== Tape-strip proteome of lesional and non-lesional human atopic dermatitis skin over 12 weeks of dupilumab (1 to 76 of 307) ==

Dupilumab is a monoclonal antibody against the IL-4 receptor alpha chain that blocks IL-4 and IL-13 signalling, the central type 2 cytokines in atopic dermatitis. Stratum corneum tape strips were taken from lesional and non-lesional skin of adults with moderate-to-severe disease before treatment and after 4 and 12 weeks.

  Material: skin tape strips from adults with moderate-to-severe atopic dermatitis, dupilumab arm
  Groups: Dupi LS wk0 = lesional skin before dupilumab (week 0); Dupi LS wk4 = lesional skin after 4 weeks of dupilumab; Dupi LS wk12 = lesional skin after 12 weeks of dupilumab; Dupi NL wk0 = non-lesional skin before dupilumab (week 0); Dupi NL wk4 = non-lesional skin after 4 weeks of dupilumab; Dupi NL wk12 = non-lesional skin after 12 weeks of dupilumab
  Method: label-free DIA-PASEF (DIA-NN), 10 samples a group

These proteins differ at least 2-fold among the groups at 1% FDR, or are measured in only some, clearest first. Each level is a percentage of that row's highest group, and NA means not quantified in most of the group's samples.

  Apolipoprotein A-I (APOA1): Dupi LS wk0 = 100, Dupi LS wk4 = 11, Dupi LS wk12 = 8, Dupi NL wk0 = 34, Dupi NL wk4 = 12, Dupi NL wk12 = 14
  Keratin, type II cytoskeletal 6A (KRT6A): Dupi LS wk0 = 100, Dupi LS wk4 = 59, Dupi LS wk12 = 25, Dupi NL wk0 = 15, Dupi NL wk4 = 15, Dupi NL wk12 = 11
  Neutrophil defensin 1 (DEFA1/DEFA3): Dupi LS wk0 = 100, Dupi LS wk4 = 28, Dupi LS wk12 = 20, Dupi NL wk0 = 60, Dupi NL wk4 = 10, Dupi NL wk12 = 9
  Complement C3 (C3): Dupi LS wk0 = 100, Dupi LS wk4 = 27, Dupi LS wk12 = 22, Dupi NL wk0 = 54, Dupi NL wk4 = 24, Dupi NL wk12 = 16
  Serotransferrin (TF): Dupi LS wk0 = 100, Dupi LS wk4 = 20, Dupi LS wk12 = 16, Dupi NL wk0 = 47, Dupi NL wk4 = 17, Dupi NL wk12 = 16
  Glutaredoxin-1 (GLRX): Dupi LS wk0 = 19, Dupi LS wk4 = 22, Dupi LS wk12 = 43, Dupi NL wk0 = 66, Dupi NL wk4 = 83, Dupi NL wk12 = 100
  Carboxypeptidase Q (CPQ): Dupi LS wk0 = 22, Dupi LS wk4 = 23, Dupi LS wk12 = 64, Dupi NL wk0 = 77, Dupi NL wk4 = 100, Dupi NL wk12 = 100
  Protein CREG1 (CREG1): Dupi LS wk0 = 19, Dupi LS wk4 = 31, Dupi LS wk12 = 62, Dupi NL wk0 = 76, Dupi NL wk4 = 100, Dupi NL wk12 = 86
  Albumin (ALB): Dupi LS wk0 = 100, Dupi LS wk4 = 19, Dupi LS wk12 = 15, Dupi NL wk0 = 43, Dupi NL wk4 = 21, Dupi NL wk12 = 18
  Putative elongation factor 1-alpha-like 3 (EEF1A1P5): Dupi LS wk0 = 100, Dupi LS wk4 = 87, Dupi LS wk12 = 54, Dupi NL wk0 = 30, Dupi NL wk4 = 23, Dupi NL wk12 = 23
  Epiplakin (EPPK1): Dupi LS wk0 = 100, Dupi LS wk4 = 76, Dupi LS wk12 = 46, Dupi NL wk0 = 28, Dupi NL wk4 = 25, Dupi NL wk12 = 22
  L-lactate dehydrogenase A chain (LDHA): Dupi LS wk0 = 100, Dupi LS wk4 = 66, Dupi LS wk12 = 32, Dupi NL wk0 = 23, Dupi NL wk4 = 18, Dupi NL wk12 = 15
  Phosphatidylinositol-glycan-specific phospholipase D (GPLD1): Dupi LS wk0 = 23, Dupi LS wk4 = 31, Dupi LS wk12 = 70, Dupi NL wk0 = 93, Dupi NL wk4 = 100, Dupi NL wk12 = 97
  Methanethiol oxidase (SELENBP1): Dupi LS wk0 = 27, Dupi LS wk4 = 33, Dupi LS wk12 = 49, Dupi NL wk0 = 87, Dupi NL wk4 = 100, Dupi NL wk12 = 88
  NAD(P)H-hydrate epimerase (NAXE): Dupi LS wk0 = 23, Dupi LS wk4 = 27, Dupi LS wk12 = 68, Dupi NL wk0 = 80, Dupi NL wk4 = 100, Dupi NL wk12 = 90
  Arginase-1 (ARG1): Dupi LS wk0 = 24, Dupi LS wk4 = 30, Dupi LS wk12 = 52, Dupi NL wk0 = 76, Dupi NL wk4 = 81, Dupi NL wk12 = 100
  Glucosamine-6-phosphate deaminase 2 (GNPDA2): Dupi LS wk0 = 23, Dupi LS wk4 = 36, Dupi LS wk12 = 59, Dupi NL wk0 = 75, Dupi NL wk4 = 100, Dupi NL wk12 = 81
  Prolactin-inducible protein (PIP): Dupi LS wk0 = 17, Dupi LS wk4 = 35, Dupi LS wk12 = 34, Dupi NL wk0 = 91, Dupi NL wk4 = 100, Dupi NL wk12 = 68
  Phospholipase B1, membrane-associated (PLB1): Dupi LS wk0 = 23, Dupi LS wk4 = 24, Dupi LS wk12 = 63, Dupi NL wk0 = 79, Dupi NL wk4 = 100, Dupi NL wk12 = 76
  Glutathione S-transferase P (GSTP1): Dupi LS wk0 = 100, Dupi LS wk4 = 70, Dupi LS wk12 = 38, Dupi NL wk0 = 28, Dupi NL wk4 = 29, Dupi NL wk12 = 23
  Small ribosomal subunit protein uS3 (RPS3): Dupi LS wk0 = 100, Dupi LS wk4 = 85, Dupi LS wk12 = 50, Dupi NL wk0 = 32, Dupi NL wk4 = 22, Dupi NL wk12 = 26
  Small ribosomal subunit protein RACK1 (RACK1): Dupi LS wk0 = 100, Dupi LS wk4 = 87, Dupi LS wk12 = 53, Dupi NL wk0 = 34, Dupi NL wk4 = 27, Dupi NL wk12 = 28
  5'-3' exonuclease PLD3 (PLD3): Dupi LS wk0 = 25, Dupi LS wk4 = 30, Dupi LS wk12 = 54, Dupi NL wk0 = 59, Dupi NL wk4 = 72, Dupi NL wk12 = 100
  Bis(monoacylglycero)phosphate synthase CLN5 (CLN5): Dupi LS wk0 = 29, Dupi LS wk4 = 34, Dupi LS wk12 = 66, Dupi NL wk0 = 92, Dupi NL wk4 = 98, Dupi NL wk12 = 100
  Immunoglobulin kappa variable 4-1 (IGKV4-1): Dupi LS wk0 = 100, Dupi LS wk4 = 36, Dupi LS wk12 = 30, Dupi NL wk0 = 59, Dupi NL wk4 = 34, Dupi NL wk12 = 25
  Serpin A12 (SERPINA12): Dupi LS wk0 = 22, Dupi LS wk4 = 34, Dupi LS wk12 = 59, Dupi NL wk0 = 72, Dupi NL wk4 = 100, Dupi NL wk12 = 84
  Oxaloacetate tautomerase FAHD1, mitochondrial (FAHD1): Dupi LS wk0 = 27, Dupi LS wk4 = 34, Dupi LS wk12 = 69, Dupi NL wk0 = 71, Dupi NL wk4 = 100, Dupi NL wk12 = 93
  Tissue alpha-L-fucosidase (FUCA1): Dupi LS wk0 = 22, Dupi LS wk4 = 33, Dupi LS wk12 = 61, Dupi NL wk0 = 85, Dupi NL wk4 = 91, Dupi NL wk12 = 100
  Keratin, type II cytoskeletal 1b (KRT77): Dupi LS wk0 = 14, Dupi LS wk4 = 30, Dupi LS wk12 = 43, Dupi NL wk0 = 89, Dupi NL wk4 = 100, Dupi NL wk12 = 90
  Immunoglobulin gamma-1 heavy chain (Immunoglobulin): Dupi LS wk0 = 100, Dupi LS wk4 = 40, Dupi LS wk12 = 29, Dupi NL wk0 = 52, Dupi NL wk4 = 31, Dupi NL wk12 = 23
  Chitinase-3-like protein 1 (CHI3L1): Dupi LS wk0 = 23, Dupi LS wk4 = 32, Dupi LS wk12 = 47, Dupi NL wk0 = 61, Dupi NL wk4 = 100, Dupi NL wk12 = 70
  Epididymis-specific alpha-mannosidase (MAN2B2): Dupi LS wk0 = 25, Dupi LS wk4 = 35, Dupi LS wk12 = 61, Dupi NL wk0 = 90, Dupi NL wk4 = 100, Dupi NL wk12 = 97
  Phospholysine phosphohistidine inorganic pyrophosphate phosphatase (LHPP): Dupi LS wk0 = 28, Dupi LS wk4 = 38, Dupi LS wk12 = 64, Dupi NL wk0 = 85, Dupi NL wk4 = 100, Dupi NL wk12 = 100
  Beta-galactosidase (GLB1): Dupi LS wk0 = 23, Dupi LS wk4 = 27, Dupi LS wk12 = 64, Dupi NL wk0 = 84, Dupi NL wk4 = 100, Dupi NL wk12 = 98
  Zinc-alpha-2-glycoprotein (AZGP1): Dupi LS wk0 = 28, Dupi LS wk4 = 36, Dupi LS wk12 = 69, Dupi NL wk0 = 78, Dupi NL wk4 = 100, Dupi NL wk12 = 92
  Adenylyl cyclase-associated protein 1 (CAP1): Dupi LS wk0 = 100, Dupi LS wk4 = 92, Dupi LS wk12 = 40, Dupi NL wk0 = 47, Dupi NL wk4 = 26, Dupi NL wk12 = 26
  Tubulin alpha-1B chain (TUBA1B): Dupi LS wk0 = 100, Dupi LS wk4 = 91, Dupi LS wk12 = 58, Dupi NL wk0 = 29, Dupi NL wk4 = 24, Dupi NL wk12 = 26
  N(4)-(beta-N-acetylglucosaminyl)-L-asparaginase (AGA): Dupi LS wk0 = 24, Dupi LS wk4 = 30, Dupi LS wk12 = 48, Dupi NL wk0 = 78, Dupi NL wk4 = 100, Dupi NL wk12 = 78
  Hydroperoxide isomerase ALOXE3 (ALOXE3): Dupi LS wk0 = 19, Dupi LS wk4 = 34, Dupi LS wk12 = 64, Dupi NL wk0 = 78, Dupi NL wk4 = 100, Dupi NL wk12 = 71
  Deoxyribonuclease-2-alpha (DNASE2): Dupi LS wk0 = 22, Dupi LS wk4 = 35, Dupi LS wk12 = 68, Dupi NL wk0 = 90, Dupi NL wk4 = 100, Dupi NL wk12 = 95
  N-sulphoglucosamine sulphohydrolase (SGSH): Dupi LS wk0 = 26, Dupi LS wk4 = 29, Dupi LS wk12 = 67, Dupi NL wk0 = 81, Dupi NL wk4 = 98, Dupi NL wk12 = 100
  Catalase (CAT): Dupi LS wk0 = 27, Dupi LS wk4 = 28, Dupi LS wk12 = 62, Dupi NL wk0 = 100, Dupi NL wk4 = 86, Dupi NL wk12 = 84
  Small ribosomal subunit protein uS4 (RPS9): Dupi LS wk0 = 100, Dupi LS wk4 = 96, Dupi LS wk12 = 50, Dupi NL wk0 = 35, Dupi NL wk4 = 26, Dupi NL wk12 = 28
  Keratin, type I cuticular Ha1 (KRT31): Dupi LS wk0 = 15, Dupi LS wk4 = 29, Dupi LS wk12 = 26, Dupi NL wk0 = 100, Dupi NL wk4 = 63, Dupi NL wk12 = 50
  Pro-cathepsin H (CTSH): Dupi LS wk0 = 21, Dupi LS wk4 = 38, Dupi LS wk12 = 60, Dupi NL wk0 = 84, Dupi NL wk4 = 100, Dupi NL wk12 = 99
  Delta-aminolevulinic acid dehydratase (ALAD): Dupi LS wk0 = 27, Dupi LS wk4 = 44, Dupi LS wk12 = 70, Dupi NL wk0 = 89, Dupi NL wk4 = 100, Dupi NL wk12 = 80
  Glucose-6-phosphate isomerase (GPI): Dupi LS wk0 = 100, Dupi LS wk4 = 72, Dupi LS wk12 = 38, Dupi NL wk0 = 43, Dupi NL wk4 = 26, Dupi NL wk12 = 29
  Lysosome-associated membrane glycoprotein 1 (LAMP1): Dupi LS wk0 = 28, Dupi LS wk4 = 37, Dupi LS wk12 = 65, Dupi NL wk0 = 80, Dupi NL wk4 = 92, Dupi NL wk12 = 100
  Putative protein-lysine deacylase ABHD14B (ABHD14B): Dupi LS wk0 = 30, Dupi LS wk4 = 37, Dupi LS wk12 = 61, Dupi NL wk0 = 62, Dupi NL wk4 = 99, Dupi NL wk12 = 100
  Beta-hexosaminidase subunit beta (HEXB): Dupi LS wk0 = 26, Dupi LS wk4 = 35, Dupi LS wk12 = 66, Dupi NL wk0 = 90, Dupi NL wk4 = 97, Dupi NL wk12 = 100
  Dipeptidyl peptidase 2 (DPP7): Dupi LS wk0 = 22, Dupi LS wk4 = 30, Dupi LS wk12 = 61, Dupi NL wk0 = 79, Dupi NL wk4 = 85, Dupi NL wk12 = 100
  Putative phospholipase B-like 2 (PLBD2): Dupi LS wk0 = 27, Dupi LS wk4 = 45, Dupi LS wk12 = 69, Dupi NL wk0 = 93, Dupi NL wk4 = 100, Dupi NL wk12 = 95
  Gamma-glutamyl hydrolase (GGH): Dupi LS wk0 = 27, Dupi LS wk4 = 35, Dupi LS wk12 = 69, Dupi NL wk0 = 82, Dupi NL wk4 = 100, Dupi NL wk12 = 91
  WD repeat-containing protein 91 (WDR91): Dupi LS wk0 = 30, Dupi LS wk4 = 42, Dupi LS wk12 = 69, Dupi NL wk0 = 73, Dupi NL wk4 = 100, Dupi NL wk12 = 93
  Serpin B5 (SERPINB5): Dupi LS wk0 = 100, Dupi LS wk4 = 81, Dupi LS wk12 = 49, Dupi NL wk0 = 33, Dupi NL wk4 = 29, Dupi NL wk12 = 25
  Matrilysin (MMP7): Dupi LS wk0 = 19, Dupi LS wk4 = 25, Dupi LS wk12 = 48, Dupi NL wk0 = 58, Dupi NL wk4 = 100, Dupi NL wk12 = 64
  Protein KPLCE (KPLCE): Dupi LS wk0 = 22, Dupi LS wk4 = 39, Dupi LS wk12 = 62, Dupi NL wk0 = 77, Dupi NL wk4 = 100, Dupi NL wk12 = 71
  N-acetylglucosamine-6-sulfatase (GNS): Dupi LS wk0 = 30, Dupi LS wk4 = 38, Dupi LS wk12 = 66, Dupi NL wk0 = 90, Dupi NL wk4 = 100, Dupi NL wk12 = 98
  Heat shock 70 kDa protein 1A (HSPA1A/HSPA1B): Dupi LS wk0 = 100, Dupi LS wk4 = 74, Dupi LS wk12 = 46, Dupi NL wk0 = 35, Dupi NL wk4 = 28, Dupi NL wk12 = 24
  Heat shock protein HSP 90-beta (HSP90AB1): Dupi LS wk0 = 100, Dupi LS wk4 = 80, Dupi LS wk12 = 49, Dupi NL wk0 = 40, Dupi NL wk4 = 26, Dupi NL wk12 = 30
  Serpin B12 (SERPINB12): Dupi LS wk0 = 25, Dupi LS wk4 = 37, Dupi LS wk12 = 73, Dupi NL wk0 = 89, Dupi NL wk4 = 100, Dupi NL wk12 = 97
  Prelamin-A/C (LMNA): Dupi LS wk0 = 100, Dupi LS wk4 = 74, Dupi LS wk12 = 42, Dupi NL wk0 = 25, Dupi NL wk4 = 26, Dupi NL wk12 = 29
  Iduronate 2-sulfatase (IDS): Dupi LS wk0 = 25, Dupi LS wk4 = 42, Dupi LS wk12 = 61, Dupi NL wk0 = 79, Dupi NL wk4 = 100, Dupi NL wk12 = 87
  Immunoglobulin kappa variable 3-15 (IGKV3-15): Dupi LS wk0 = 100, Dupi LS wk4 = 41, Dupi LS wk12 = 32, Dupi NL wk0 = 54, Dupi NL wk4 = 35, Dupi NL wk12 = 25
  Keratin, type II cytoskeletal 2 epidermal (KRT2): Dupi LS wk0 = 32, Dupi LS wk4 = 50, Dupi LS wk12 = 69, Dupi NL wk0 = 87, Dupi NL wk4 = 100, Dupi NL wk12 = 95
  Alpha-1-antitrypsin (SERPINA1): Dupi LS wk0 = 100, Dupi LS wk4 = 22, Dupi LS wk12 = 20, Dupi NL wk0 = 56, Dupi NL wk4 = 33, Dupi NL wk12 = 25
  Sialidase-2 (NEU2): Dupi LS wk0 = 29, Dupi LS wk4 = 43, Dupi LS wk12 = 77, Dupi NL wk0 = 59, Dupi NL wk4 = 100, Dupi NL wk12 = 96
  Keratin, type I cytoskeletal 10 (KRT10): Dupi LS wk0 = 26, Dupi LS wk4 = 39, Dupi LS wk12 = 60, Dupi NL wk0 = 69, Dupi NL wk4 = 100, Dupi NL wk12 = 75
  Caspase-14 (CASP14): Dupi LS wk0 = 30, Dupi LS wk4 = 49, Dupi LS wk12 = 72, Dupi NL wk0 = 74, Dupi NL wk4 = 100, Dupi NL wk12 = 91
  Carboxypeptidase E (CPE): Dupi LS wk0 = 23, Dupi LS wk4 = 37, Dupi LS wk12 = 69, Dupi NL wk0 = 82, Dupi NL wk4 = 100, Dupi NL wk12 = 80
  RNA-binding protein RO60 (RO60): Dupi LS wk0 = 32, Dupi LS wk4 = 42, Dupi LS wk12 = 71, Dupi NL wk0 = 79, Dupi NL wk4 = 100, Dupi NL wk12 = 91
  Fatty acid-binding protein 5 (FABP5): Dupi LS wk0 = 100, Dupi LS wk4 = 80, Dupi LS wk12 = 74, Dupi NL wk0 = 28, Dupi NL wk4 = 34, Dupi NL wk12 = 22
  Dermcidin (DCD): Dupi LS wk0 = 25, Dupi LS wk4 = 34, Dupi LS wk12 = 28, Dupi NL wk0 = 95, Dupi NL wk4 = 100, Dupi NL wk12 = 79
  Annexin A8-like protein 1 (ANXA8L1): Dupi LS wk0 = 100, Dupi LS wk4 = 89, Dupi LS wk12 = 77, Dupi NL wk0 = 41, Dupi NL wk4 = 41, Dupi NL wk12 = 35
  BTB/POZ domain-containing protein KCTD5 (KCTD5): Dupi LS wk0 = 22, Dupi LS wk4 = 36, Dupi LS wk12 = 67, Dupi NL wk0 = 77, Dupi NL wk4 = 89, Dupi NL wk12 = 100
  Immunoglobulin kappa variable 3-20 (IGKV3-20): Dupi LS wk0 = 100, Dupi LS wk4 = 33, Dupi LS wk12 = 26, Dupi NL wk0 = 54, Dupi NL wk4 = 36, Dupi NL wk12 = 27

Untreated lesions stand out with high KRT6A, neutrophil defensin 1, histones and plasma proteins such as albumin, transferrin, apolipoprotein A-I and complement C3, all of which decline with treatment. Carboxypeptidase Q, CREG1, serpin A12, arginase-1 and several lysosomal enzymes rise in lesional skin toward the levels seen in non-lesional skin. There was no untreated comparison arm, so time and treatment cannot be fully separated.